Title: Serum metabolites of fed and 24 h fasted male mice treated with CSF1-Fc or saline

Male mice received four daily injections of CSF1-Fc or saline. CSF1-Fc is a long-acting fusion of colony stimulating factor 1 to an antibody Fc region, and it drives proliferation and expansion of tissue macrophages, notably in the liver. From day 6 to day 7 the mice were either fed normally or fasted for 24 h. Serum from cardiac puncture was then profiled by targeted GC-MS after methoximation and silylation.

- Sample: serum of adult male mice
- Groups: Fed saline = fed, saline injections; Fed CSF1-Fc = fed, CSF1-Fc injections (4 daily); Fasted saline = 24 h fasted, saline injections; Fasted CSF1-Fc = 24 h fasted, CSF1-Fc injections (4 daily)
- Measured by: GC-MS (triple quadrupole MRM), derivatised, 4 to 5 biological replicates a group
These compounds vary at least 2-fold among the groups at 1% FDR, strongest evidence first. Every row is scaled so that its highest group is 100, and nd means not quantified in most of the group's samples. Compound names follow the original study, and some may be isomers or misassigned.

- Mannose [Fed saline = 100, Fed CSF1-Fc = 54, Fasted saline = 9, Fasted CSF1-Fc = 7]
- Gluconolactone [Fed saline = 100, Fed CSF1-Fc = 57, Fasted saline = 11, Fasted CSF1-Fc = 8]
- Psicose [Fed saline = 100, Fed CSF1-Fc = 49, Fasted saline = 8, Fasted CSF1-Fc = 8]
- 3-Hydroxyisobutyric acid [Fed saline = 14, Fed CSF1-Fc = 19, Fasted saline = 100, Fasted CSF1-Fc = 86]
- 3-Hydroxyglutaric acid [Fed saline = 14, Fed CSF1-Fc = 18, Fasted saline = 100, Fasted CSF1-Fc = 52]
- N-Acetylglycine [Fed saline = 19, Fed CSF1-Fc = 21, Fasted saline = 100, Fasted CSF1-Fc = 62]
- 2-Hydroxybutyric acid [Fed saline = 15, Fed CSF1-Fc = 22, Fasted saline = 100, Fasted CSF1-Fc = 82]
- 2-Hydroxy-3-methylbutyric acid [Fed saline = 26, Fed CSF1-Fc = 32, Fasted saline = 100, Fasted CSF1-Fc = 69]
- Alanine [Fed saline = 82, Fed CSF1-Fc = 100, Fasted saline = 31, Fasted CSF1-Fc = 26]
- Citramalic acid [Fed saline = 100, Fed CSF1-Fc = 81, Fasted saline = 14, Fasted CSF1-Fc = 24]
- Hydroxypropionic acid [Fed saline = 100, Fed CSF1-Fc = 89, Fasted saline = 42, Fasted CSF1-Fc = 36]
- Methylsuccinic acid [Fed saline = 78, Fed CSF1-Fc = 100, Fasted saline = 11, Fasted CSF1-Fc = 27]
- Lyxose [Fed saline = 100, Fed CSF1-Fc = 92, Fasted saline = 42, Fasted CSF1-Fc = 31]
- Galactose [Fed saline = 100, Fed CSF1-Fc = 63, Fasted saline = 34, Fasted CSF1-Fc = 26]
- 3-Hydroxyisovaleric acid [Fed saline = 29, Fed CSF1-Fc = 42, Fasted saline = 100, Fasted CSF1-Fc = 85]
- 3-Hydroxy-3-methylglutaric acid [Fed saline = 22, Fed CSF1-Fc = 23, Fasted saline = 100, Fasted CSF1-Fc = 45]
- Fructose [Fed saline = 100, Fed CSF1-Fc = 86, Fasted saline = 41, Fasted CSF1-Fc = 23]
- 2-Hydroxyisobutyric acid [Fed saline = 39, Fed CSF1-Fc = 29, Fasted saline = 100, Fasted CSF1-Fc = 51]
- Phenylacetic acid [Fed saline = 32, Fed CSF1-Fc = 48, Fasted saline = 100, Fasted CSF1-Fc = 85]
- Erythrulose [Fed saline = 100, Fed CSF1-Fc = 82, Fasted saline = 34, Fasted CSF1-Fc = 36]
- Glucosamine [Fed saline = 100, Fed CSF1-Fc = 78, Fasted saline = 45, Fasted CSF1-Fc = 34]
- N-Acetylglutamine [Fed saline = 100, Fed CSF1-Fc = 92, Fasted saline = 61, Fasted CSF1-Fc = 38]
- Nicotinic acid [Fed saline = 86, Fed CSF1-Fc = 100, Fasted saline = 38, Fasted CSF1-Fc = 38]
- Maleic acid [Fed saline = 68, Fed CSF1-Fc = 100, Fasted saline = 36, Fasted CSF1-Fc = 50]
- Eicosapentaenoic acid [Fed saline = 100, Fed CSF1-Fc = 78, Fasted saline = 45, Fasted CSF1-Fc = 32]
- 2-Aminobutyric acid [Fed saline = 32, Fed CSF1-Fc = 48, Fasted saline = 100, Fasted CSF1-Fc = 84]
- Pyridoxal [Fed saline = 100, Fed CSF1-Fc = 79, Fasted saline = 42, Fasted CSF1-Fc = 44]
- Sorbitol [Fed saline = 100, Fed CSF1-Fc = 83, Fasted saline = 62, Fasted CSF1-Fc = 34]
- 2-Methyl-3-hydroxybutyric acid [Fed saline = 36, Fed CSF1-Fc = 61, Fasted saline = 95, Fasted CSF1-Fc = 100]
- Homoserine [Fed saline = 65, Fed CSF1-Fc = 100, Fasted saline = 36, Fasted CSF1-Fc = 59]
- Phenyllactic acid [Fed saline = 40, Fed CSF1-Fc = 71, Fasted saline = 100, Fasted CSF1-Fc = 74]
- Orotic acid [Fed saline = 39, Fed CSF1-Fc = 56, Fasted saline = 52, Fasted CSF1-Fc = 100]
- Acetylglycine [Fed saline = 30, Fed CSF1-Fc = 28, Fasted saline = 100, Fasted CSF1-Fc = 59]
- Tyramine [Fed saline = 36, Fed CSF1-Fc = 78, Fasted saline = 98, Fasted CSF1-Fc = 100]
- Pyruvic acid [Fed saline = 99, Fed CSF1-Fc = 100, Fasted saline = 48, Fasted CSF1-Fc = 78]
- 3-Hydroxybutyric acid [Fed saline = 47, Fed CSF1-Fc = 54, Fasted saline = 100, Fasted CSF1-Fc = 91]
- Mesaconic acid [Fed saline = 100, Fed CSF1-Fc = 75, Fasted saline = 36, Fasted CSF1-Fc = 39]
- Lysine [Fed saline = 35, Fed CSF1-Fc = 80, Fasted saline = 97, Fasted CSF1-Fc = 100]
- Thymine [Fed saline = 43, Fed CSF1-Fc = 80, Fasted saline = 38, Fasted CSF1-Fc = 100]
- Ribose [Fed saline = 100, Fed CSF1-Fc = 68, Fasted saline = 60, Fasted CSF1-Fc = 41]
- Tryptophan [Fed saline = 61, Fed CSF1-Fc = 57, Fasted saline = 100, Fasted CSF1-Fc = 33]
- Thymidine [Fed saline = 40, Fed CSF1-Fc = 80, Fasted saline = 37, Fasted CSF1-Fc = 100]
- Glyceraldehyde [Fed saline = 100, Fed CSF1-Fc = 83, Fasted saline = 67, Fasted CSF1-Fc = 40]
- Gluconic acid [Fed saline = 100, Fed CSF1-Fc = 83, Fasted saline = 46, Fasted CSF1-Fc = 40]
- Indoleacetic acid [Fed saline = 100, Fed CSF1-Fc = 86, Fasted saline = 98, Fasted CSF1-Fc = 42]

Fasted saline mice peak for 3-hydroxyisobutyric acid, a valine breakdown product, and for 2-hydroxybutyric acid and 3-hydroxy-3-methylglutaric acid, with fasted CSF1-Fc mice next. These compounds track amino acid catabolism and ketogenesis during food withdrawal, while alanine falls with fasting. Diet-linked sugars such as mannose, fructose and galactose are highest in fed saline mice, and mannose and gluconolactone are roughly halved in fed mice given CSF1-Fc.